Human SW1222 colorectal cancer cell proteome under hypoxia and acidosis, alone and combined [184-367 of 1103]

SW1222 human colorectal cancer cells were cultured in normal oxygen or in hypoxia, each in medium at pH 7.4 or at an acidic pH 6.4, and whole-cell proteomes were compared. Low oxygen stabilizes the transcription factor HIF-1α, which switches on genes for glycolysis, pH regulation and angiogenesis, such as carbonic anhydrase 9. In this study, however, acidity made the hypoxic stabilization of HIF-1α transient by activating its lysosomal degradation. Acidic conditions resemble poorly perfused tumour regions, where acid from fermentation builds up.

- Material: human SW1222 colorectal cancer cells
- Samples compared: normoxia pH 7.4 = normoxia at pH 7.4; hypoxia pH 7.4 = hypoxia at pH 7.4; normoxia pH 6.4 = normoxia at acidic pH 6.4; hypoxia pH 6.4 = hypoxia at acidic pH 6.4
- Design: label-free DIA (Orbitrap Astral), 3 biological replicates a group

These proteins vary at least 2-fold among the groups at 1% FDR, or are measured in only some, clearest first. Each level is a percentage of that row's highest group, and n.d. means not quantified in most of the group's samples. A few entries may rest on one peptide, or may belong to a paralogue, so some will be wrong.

| gene | protein id | description | normoxia pH 7.4 | hypoxia pH 7.4 | normoxia pH 6.4 | hypoxia pH 6.4 |
| --- | --- | --- | --- | --- | --- | --- |
| KIT | P10721 | Mast/stem cell growth factor receptor Kit | n.d. | 100 | n.d. | 19 |
| CSPP1 | Q1MSJ5 | Centrosome and spindle pole-associated protein 1 | 91 | 48 | 100 | 18 |
| S100A14 | Q9HCY8 | Protein S100-A14 | 23 | 53 | 52 | 100 |
| MID1IP1 | Q9NPA3 | Mid1-interacting protein 1 | 100 | 54 | 90 | 20 |
| INSIG1 | O15503 | Insulin-induced gene 1 protein | 22 | 15 | 20 | 100 |
| ATAD5 | Q96QE3 | ATPase family AAA domain-containing protein 5 | 100 | 63 | 82 | 20 |
| TGFBR2 | P37173 | TGF-beta receptor type-2 | 100 | 82 | 68 | 29 |
| OIP5 | O43482 | Protein Mis18-beta | 100 | 74 | 67 | 20 |
| DNMT1 | P26358 | DNA (cytosine-5)-methyltransferase 1 | 100 | 66 | 79 | 33 |
| PHLDA2 | Q53GA4 | Pleckstrin homology-like domain family A member 2 | 35 | 23 | 64 | 100 |
| WDR54 | Q9H977 | WD repeat-containing protein 54 | 29 | 100 | 20 | 40 |
| GLRX2 | Q9NS18 | Glutaredoxin-2, mitochondrial | 100 | 61 | 48 | 17 |
| ANGPTL4 | Q9BY76 | Angiopoietin-related protein 4 | n.d. | 26 | n.d. | 100 |
| RMI2 | Q96E14 | RecQ-mediated genome instability protein 2 | 100 | 58 | 76 | 20 |
| KIF11 | P52732 | Kinesin-like protein KIF11 | 100 | 75 | 76 | 33 |
| PRSS22 | Q9GZN4 | Brain-specific serine protease 4 | n.d. | n.d. | 12 | 100 |
| RAD18 | Q9NS91 | E3 ubiquitin-protein ligase RAD18 | 100 | 66 | 100 | 27 |
| TNFRSF10D | Q9UBN6 | Tumor necrosis factor receptor superfamily member 10D | 25 | 51 | 50 | 100 |
| ATAD2 | Q6PL18 | ATPase family AAA domain-containing protein 2 | 89 | 67 | 100 | 33 |
| THAP4 | Q8WY91 | Peroxynitrite isomerase THAP4 | 100 | 52 | 76 | 25 |
| FA2H | Q7L5A8 | Fatty acid 2-hydroxylase | 26 | 45 | 25 | 100 |
| BUD23 | O43709 | 18S rRNA (guanine-N(7))-methyltransferase | 100 | 53 | 71 | 27 |
| MMACHC | Q9Y4U1 | Cyanocobalamin reductase / alkylcobalamin dealkylase | 100 | 55 | 80 | 20 |
| DIAPH3 | Q9NSV4 | Protein diaphanous homolog 3 | 95 | 98 | 100 | 31 |
| CLDN3 | O15551 | Claudin-3 | 25 | 71 | 54 | 100 |
| PPM1D | O15297 | Protein phosphatase 1D | 100 | 43 | 80 | 17 |
| UBE2A | P49459 | Ubiquitin-conjugating enzyme E2 A | 100 | 36 | 42 | 18 |
| LDLR | P01130 | Low-density lipoprotein receptor | 31 | 26 | 28 | 100 |
| LRP1 | Q07954 | Prolow-density lipoprotein receptor-related protein 1 | 30 | 79 | 41 | 100 |
| DHFR | P00374 | Dihydrofolate reductase | 82 | 100 | 78 | 32 |
| MAFK | O60675 | Transcription factor MafK | 48 | 30 | 42 | 100 |
| PADI1 | Q9ULC6 | Protein-arginine deiminase type-1 | 18 | 24 | 36 | 100 |
| TP73 | O15350 | Tumor protein p73 | 86 | 52 | 100 | 13 |
| MTMR4 | Q9NYA4 | Phosphatidylinositol-3,5-bisphosphate 3-phosphatase MTMR4 | 100 | 45 | 52 | 21 |
| KIF20A | O95235 | Kinesin-like protein KIF20A | 100 | 76 | 61 | 32 |
| MECOM | Q03112 | Histone-lysine N-methyltransferase MECOM | 100 | 74 | 82 | 19 |
| PYGM | P11217 | Glycogen phosphorylase, muscle form | n.d. | 59 | 16 | 100 |
| MOB3A | Q96BX8 | MOB kinase activator 3A | 21 | 100 | 28 | 53 |
| SLC67A1 | Q96BI1 | Solute carrier family 67 member A1 | 25 | 53 | 33 | 100 |
| FBXO9 | Q9UK97 | F-box only protein 9 | 100 | 77 | 57 | 28 |
| CDK19 | Q9BWU1 | Cyclin-dependent kinase 19 | 19 | 82 | 42 | 100 |
| PLIN2 | Q99541 | Perilipin-2 | 32 | 81 | 56 | 100 |
| AMY1B/AMY1C/AMY1A/… | P0DTE7 | Alpha-amylase 1B | 12 | 63 | 30 | 100 |
| VILL | O15195 | Villin-like protein | 32 | 53 | 42 | 100 |
| PPL | O60437 | Periplakin | 25 | 42 | 48 | 100 |
| TIMP3 | P35625 | Metalloproteinase inhibitor 3 | 12 | 29 | 35 | 100 |
| ZNF277 | Q9NRM2 | Zinc finger protein 277 | 100 | 48 | 61 | 26 |
| USP1 | O94782 | Ubiquitin carboxyl-terminal hydrolase 1 | 100 | 62 | 82 | 30 |
| TMPRSS2 | O15393 | Transmembrane protease serine 2 | 32 | 46 | 46 | 100 |
| BRCA1 | P38398 | Breast cancer type 1 susceptibility protein | 83 | 85 | 100 | 28 |
| NRXN3 | Q9HDB5 | Neurexin-3-beta | 100 | 62 | 70 | 22 |
| TINAGL1 | Q9GZM7 | Tubulointerstitial nephritis antigen-like | 28 | 21 | 28 | 100 |
| ZNF771 | Q7L3S4 | Zinc finger protein 771 | 100 | 36 | 39 | 18 |
| UNG | P13051 | Uracil-DNA glycosylase | 100 | 71 | 90 | 31 |
| RHOF | Q9HBH0 | Rho-related GTP-binding protein RhoF | 14 | 33 | 16 | 100 |
| SNCG | O76070 | Gamma-synuclein | 20 | 35 | 43 | 100 |
| MBOAT2 | Q6ZWT7 | Membrane-bound glycerophospholipid O-acyltransferase 2 | 17 | 50 | 29 | 100 |
| TEDC2 | Q7L2K0 | Tubulin epsilon and delta complex protein 2 | 100 | 44 | 98 | 25 |
| SDHAF3 | Q9NRP4 | Succinate dehydrogenase assembly factor 3, mitochondrial | 100 | 75 | 90 | 24 |
| ZNF576 | Q9H609 | Zinc finger protein 576 | 100 | 43 | 70 | 15 |
| TXNIP | Q9H3M7 | Thioredoxin-interacting protein | 18 | 39 | 25 | 100 |
| CASP8AP2 | Q9UKL3 | CASP8-associated protein 2 | 100 | 69 | 97 | 19 |
| STBD1 | O95210 | Starch-binding domain-containing protein 1 | 29 | 54 | 29 | 100 |
| TXNRD1 | Q16881 | Thioredoxin reductase 1, cytoplasmic | 34 | 45 | 48 | 100 |
| ERMP1 | Q7Z2K6 | Endoplasmic reticulum metallopeptidase 1 | 32 | 49 | 42 | 100 |
| NKD1 | Q969G9 | Protein naked cuticle homolog 1 | 100 | 49 | 71 | 21 |
| ZNF696 | Q9H7X3 | Zinc finger protein 696 | 97 | 54 | 100 | 18 |
| SPAG5 | Q96R06 | Sperm-associated antigen 5 | 100 | 69 | 77 | 34 |
| COQ10B | Q9H8M1 | Coenzyme Q-binding protein COQ10 homolog B, mitochondrial | 25 | 26 | 36 | 100 |
| CDKN3 | Q16667 | Cyclin-dependent kinase inhibitor 3 | 100 | 71 | 63 | 21 |
| RNF216 | Q9NWF9 | E3 ubiquitin-protein ligase RNF216 | 100 | 72 | 97 | 23 |
| DNAJC15 | Q9Y5T4 | DnaJ homolog subfamily C member 15 | 100 | 51 | 64 | 28 |
| RAD54L | Q92698 | DNA repair and recombination protein RAD54-like | 100 | 81 | 91 | 18 |
| KNL1 | Q8NG31 | Outer kinetochore KNL1 complex subunit KNL1 | 100 | 70 | 87 | 27 |
| MCRIP2 | Q9BUT9 | MAPK regulated corepressor interacting protein 2 | 100 | 32 | 83 | 26 |
| PIMREG | Q9BSJ6 | Protein PIMREG | 100 | 64 | 72 | 22 |
| RPS27L | Q71UM5 | Ribosomal protein eS27-like | 26 | 63 | 61 | 100 |
| DHRS2 | Q13268 | Dehydrogenase/reductase SDR family member 2, mitochondrial | 38 | 100 | 23 | 45 |
| TSTD2 | Q5T7W7 | Thiosulfate sulfurtransferase/rhodanese-like domain-containing protein 2 | 43 | 100 | 42 | 26 |
| CIZ1 | Q9ULV3 | Cip1-interacting zinc finger protein | 100 | 57 | 79 | 30 |
| CDK4 | P11802 | Cyclin-dependent kinase 4 | 100 | 80 | 69 | 25 |
| SUN2 | Q9UH99 | SUN domain-containing protein 2 | 34 | 60 | 44 | 100 |
| PDCD2 | Q16342 | Programmed cell death protein 2 | 92 | 74 | 100 | 23 |
| GDF15 | Q99988 | Growth/differentiation factor 15 | 26 | 36 | 37 | 100 |
| PLA2G4B | P0C869 | Cytosolic phospholipase A2 beta | 24 | 60 | 41 | 100 |
| MSLN | Q13421 | Mesothelin | 25 | 44 | 57 | 100 |
| CCDC14 | Q49A88 | Coiled-coil domain-containing protein 14 | 90 | 60 | 100 | 25 |
| DHRS9 | Q9BPW9 | Dehydrogenase/reductase SDR family member 9 | n.d. | 18 | 23 | 100 |
| COL17A1 | Q9UMD9 | Collagen alpha-1(XVII) chain | 28 | 95 | 36 | 100 |
| UBXN2A | P68543 | UBX domain-containing protein 2A | 72 | 39 | 100 | 25 |
| NCAPD3 | P42695 | Condensin-2 complex subunit D3 | 100 | 71 | 93 | 35 |
| NGEF | Q8N5V2 | Ephexin-1 | 30 | 44 | 47 | 100 |
| RCHY1 | Q96PM5 | RING finger and CHY zinc finger domain-containing protein 1 | 100 | 63 | 67 | 28 |
| IPO8 | O15397 | Importin-8 | 80 | 100 | 66 | 25 |
| MATN2 | O00339 | Matrilin-2 | 23 | 38 | 38 | 100 |
| ARHGAP11A | Q6P4F7 | Rho GTPase-activating protein 11A | 100 | 74 | 95 | 24 |
| GPX2 | P18283 | Glutathione peroxidase 2 | 33 | 57 | 77 | 100 |
| B4GALT1 | P15291 | Beta-1,4-galactosyltransferase 1 | 27 | 46 | 25 | 100 |
| HOXA13 | P31271 | Homeobox protein Hox-A13 | 100 | 48 | 53 | 24 |
| SLC35F6 | Q8N357 | Solute carrier family 35 member F6 | 100 | 25 | 14 | 18 |
| SENP6 | Q9GZR1 | Sentrin-specific protease 6 | 100 | 45 | 79 | 22 |
| HMGCR | P04035 | 3-hydroxy-3-methylglutaryl-coenzyme A reductase | 86 | 32 | 100 | 75 |
| SCD | O00767 | Stearoyl-CoA desaturase | 46 | 100 | 35 | 78 |
| FSCN1 | Q16658 | Fascin | 15 | 44 | 23 | 100 |
| L1CAM | P32004 | Neural cell adhesion molecule L1 | n.d. | 15 | n.d. | 100 |
| COL6A1 | P12109 | Collagen alpha-1(VI) chain | 33 | 39 | 32 | 100 |
| C1RL | Q9NZP8 | Complement C1r subcomponent-like protein | 30 | 100 | 38 | 19 |
| COL6A3 | P12111 | Collagen alpha-3(VI) chain | 25 | 59 | 32 | 100 |
| FOXRED2 | Q8IWF2 | FAD-dependent oxidoreductase domain-containing protein 2 | 100 | 71 | 66 | 27 |
| CASP2 | P42575 | Caspase-2 | 100 | 81 | 80 | 23 |
| CENPE | Q02224 | Centromere-associated protein E | 99 | 82 | 100 | 31 |
| BRIP1 | Q9BX63 | Fanconi anemia group J protein | 99 | 100 | 77 | 33 |
| CORO2A | Q92828 | Coronin-2A | 32 | 75 | 51 | 100 |
| HMGCS2 | P54868 | Hydroxymethylglutaryl-CoA synthase, mitochondrial | 32 | 100 | 53 | 90 |
| HMMR | O75330 | Hyaluronan mediated motility receptor | 86 | 100 | 81 | 33 |
| CRACR2B | Q8N4Y2 | EF-hand calcium-binding domain-containing protein 4A | 27 | 55 | 100 | 99 |
| HYLS1 | Q96M11 | Centriolar and ciliogenesis-associated protein HYLS1 | 100 | 64 | 75 | 25 |
| TROAP | Q12815 | Tastin | 87 | 52 | 100 | 26 |
| GOLGA8A/GOLGA8B | A7E2F4 | Golgin subfamily A member 8A | n.d. | 35 | 21 | 100 |
| TMC4 | Q7Z404 | Voltage-gated chloride channel TMC4 | 27 | 46 | 27 | 100 |
| AURKB | Q96GD4 | Aurora kinase B | 100 | 80 | 94 | 35 |
| SOAT1 | P35610 | Sterol O-acyltransferase 1 | 100 | 48 | 90 | 33 |
| TSR3 | Q9UJK0 | 18S rRNA aminocarboxypropyltransferase | 100 | 57 | 69 | 32 |
| COL2A1 | P02458 | Collagen alpha-1(II) chain | 27 | 74 | 71 | 100 |
| ZNF593 | O00488 | Zinc finger protein 593 | 100 | 62 | 91 | 27 |
| TGFA | P01135 | Protransforming growth factor alpha | n.d. | 52 | 26 | 100 |
| RIOK3 | O14730 | Serine/threonine-protein kinase RIO3 | 32 | 40 | 33 | 100 |
| PHLDA3 | Q9Y5J5 | Pleckstrin homology-like domain family A member 3 | 17 | 35 | 25 | 100 |
| DDX28 | Q9NUL7 | Probable ATP-dependent RNA helicase DDX28 | 100 | 40 | 79 | 32 |
| VNN1 | O95497 | Pantetheinase | 27 | 66 | 58 | 100 |
| LARP4 | Q71RC2 | La-related protein 4 | 100 | 39 | 65 | 27 |
| GNE | Q9Y223 | Bifunctional UDP-N-acetylglucosamine 2-epimerase/N-acetylmannosamine kinase | 28 | 54 | 36 | 100 |
| GSN | P06396 | Gelsolin | 21 | 76 | 38 | 100 |
| ECM1 | Q16610 | Extracellular matrix protein 1 | 32 | 63 | 43 | 100 |
| CHAF1B | Q13112 | Chromatin assembly factor 1 subunit B | 100 | 72 | 78 | 36 |
| ARHGEF39 | Q8N4T4 | Rho guanine nucleotide exchange factor 39 | 100 | 84 | 64 | 28 |
| TK1 | P04183 | Thymidine kinase, cytosolic | 99 | 100 | 64 | 20 |
| PROS1 | P07225 | Vitamin K-dependent protein S | 31 | 73 | 60 | 100 |
| POLR1H | Q9P1U0 | DNA-directed RNA polymerase I subunit RPA12 | 100 | 46 | 48 | 22 |
| MYO7B | Q6PIF6 | Unconventional myosin-VIIb | 34 | 53 | 59 | 100 |
| SMYD4 | Q8IYR2 | Protein-lysine N-methyltransferase SMYD4 | 100 | 69 | 72 | 31 |
| AKR1C3 | P42330 | Aldo-keto reductase family 1 member C3 | 33 | 37 | 100 | 88 |
| EFNA4 | P52798 | Ephrin-A4 | 44 | 100 | 26 | 21 |
| CKAP2 | Q8WWK9 | Cytoskeleton-associated protein 2 | 100 | 99 | 86 | 37 |
| NOSIP | Q9Y314 | Nitric oxide synthase-interacting protein | 100 | 51 | 68 | 29 |
| KIAA0586 | Q9BVV6 | Protein TALPID3 | 100 | 50 | 65 | 24 |
| MPV17L2 | Q567V2 | Mpv17-like protein 2 | 100 | 43 | 93 | 21 |
| LGALS1 | P09382 | Galectin-1 | 31 | 78 | 33 | 100 |
| STC2 | O76061 | Stanniocalcin-2 | 27 | 66 | 25 | 100 |
| ARHGEF26 | Q96DR7 | Rho guanine nucleotide exchange factor 26 | 100 | 62 | 88 | 21 |
| TSPYL1 | Q9H0U9 | Testis-specific Y-encoded-like protein 1 | 100 | 65 | 86 | 35 |
| MT1A | P04731 | Metallothionein-1A | 100 | 25 | 25 | 18 |
| PCNA | P12004 | Proliferating cell nuclear antigen | 100 | 46 | 67 | 28 |
| ALDH3B1 | P43353 | Aldehyde dehydrogenase family 3 member B1 | 23 | 37 | 28 | 100 |
| FEM1B | Q9UK73 | Protein fem-1 homolog B | 100 | 59 | 78 | 22 |
| RBIS | Q8N0T1 | Ribosomal biogenesis factor | 92 | 47 | 100 | 24 |
| MAB21L4 | Q08AI8 | Protein mab-21-like 4 | 34 | 29 | 31 | 100 |
| PHLPP1 | O60346 | PH domain leucine-rich repeat-containing protein phosphatase 1 | 100 | 61 | 54 | 22 |
| ANKZF1 | Q9H8Y5 | tRNA endonuclease ANKZF1 | 36 | 100 | 43 | 74 |
| NEDD9 | Q14511 | Enhancer of filamentation 1 | 34 | 51 | 35 | 100 |
| UPK3BL1/UPK3BL2 | B0FP48 | Uroplakin-3b-like protein 1 | n.d. | 100 | 34 | 99 |
| TMCC1 | O94876 | Transmembrane and coiled-coil domains protein 1 | 30 | 51 | 40 | 100 |
| FUT3 | P21217 | 3-galactosyl-N-acetylglucosaminide 4-alpha-L-fucosyltransferase FUT3 | 23 | 71 | 41 | 100 |
| TACC3 | Q9Y6A5 | Transforming acidic coiled-coil-containing protein 3 | 88 | 76 | 100 | 26 |
| HACD2 | Q6Y1H2 | Very-long-chain (3R)-3-hydroxyacyl-CoA dehydratase 2 | 27 | 69 | 61 | 100 |
| CRYL1 | Q9Y2S2 | Lambda-crystallin homolog | 25 | 56 | 55 | 100 |
| MYB | P10242 | Transcriptional activator Myb | 100 | 74 | 97 | 22 |
| SINHCAF | Q9NP50 | SIN3-HDAC complex-associated factor | 100 | 72 | 58 | 29 |
| SORL1 | Q92673 | Sortilin-related receptor | 34 | 100 | 38 | 77 |
| GCNT3 | O95395 | Beta-1,3-galactosyl-O-glycosyl-glycoprotein beta-1,6-N-acetylglucosaminyltransferase 3 | 22 | 79 | 51 | 100 |
| ZNF799 | Q96GE5 | Zinc finger protein 799 | 100 | 42 | 55 | 23 |
| DLGAP5 | Q15398 | Disks large-associated protein 5 | 100 | 72 | 98 | 31 |
| CDCA3 | Q99618 | Cell division cycle-associated protein 3 | 96 | 66 | 100 | 19 |
| KYAT1 | Q16773 | Kynurenine--oxoglutarate transaminase 1 | 27 | 32 | 57 | 100 |
| URM1 | Q9BTM9 | Ubiquitin-related modifier 1 | 22 | 100 | 92 | 91 |
| TOPBP1 | Q92547 | DNA topoisomerase 2-binding protein 1 | 100 | 77 | 71 | 37 |
| APOL6 | Q9BWW8 | Apolipoprotein L6 | 30 | 25 | 32 | 100 |
| NARF | Q9UHQ1 | Nuclear prelamin A recognition factor | 36 | 100 | 38 | 75 |
| FAT1 | Q14517 | Protocadherin Fat 1 | 94 | 100 | 73 | 38 |
| TNFSF9 | P41273 | Tumor necrosis factor ligand superfamily member 9 | n.d. | 37 | 19 | 100 |
| RAD54B | Q9Y620 | DNA repair and recombination protein RAD54B | 100 | 93 | 94 | 35 |
| NPAT | Q14207 | Protein NPAT | 67 | 50 | 100 | 21 |
| TMBIM1 | Q969X1 | Protein lifeguard 3 | 28 | 50 | 37 | 100 |
| PTPRF | P10586 | Receptor-type tyrosine-protein phosphatase F | 36 | 40 | 48 | 100 |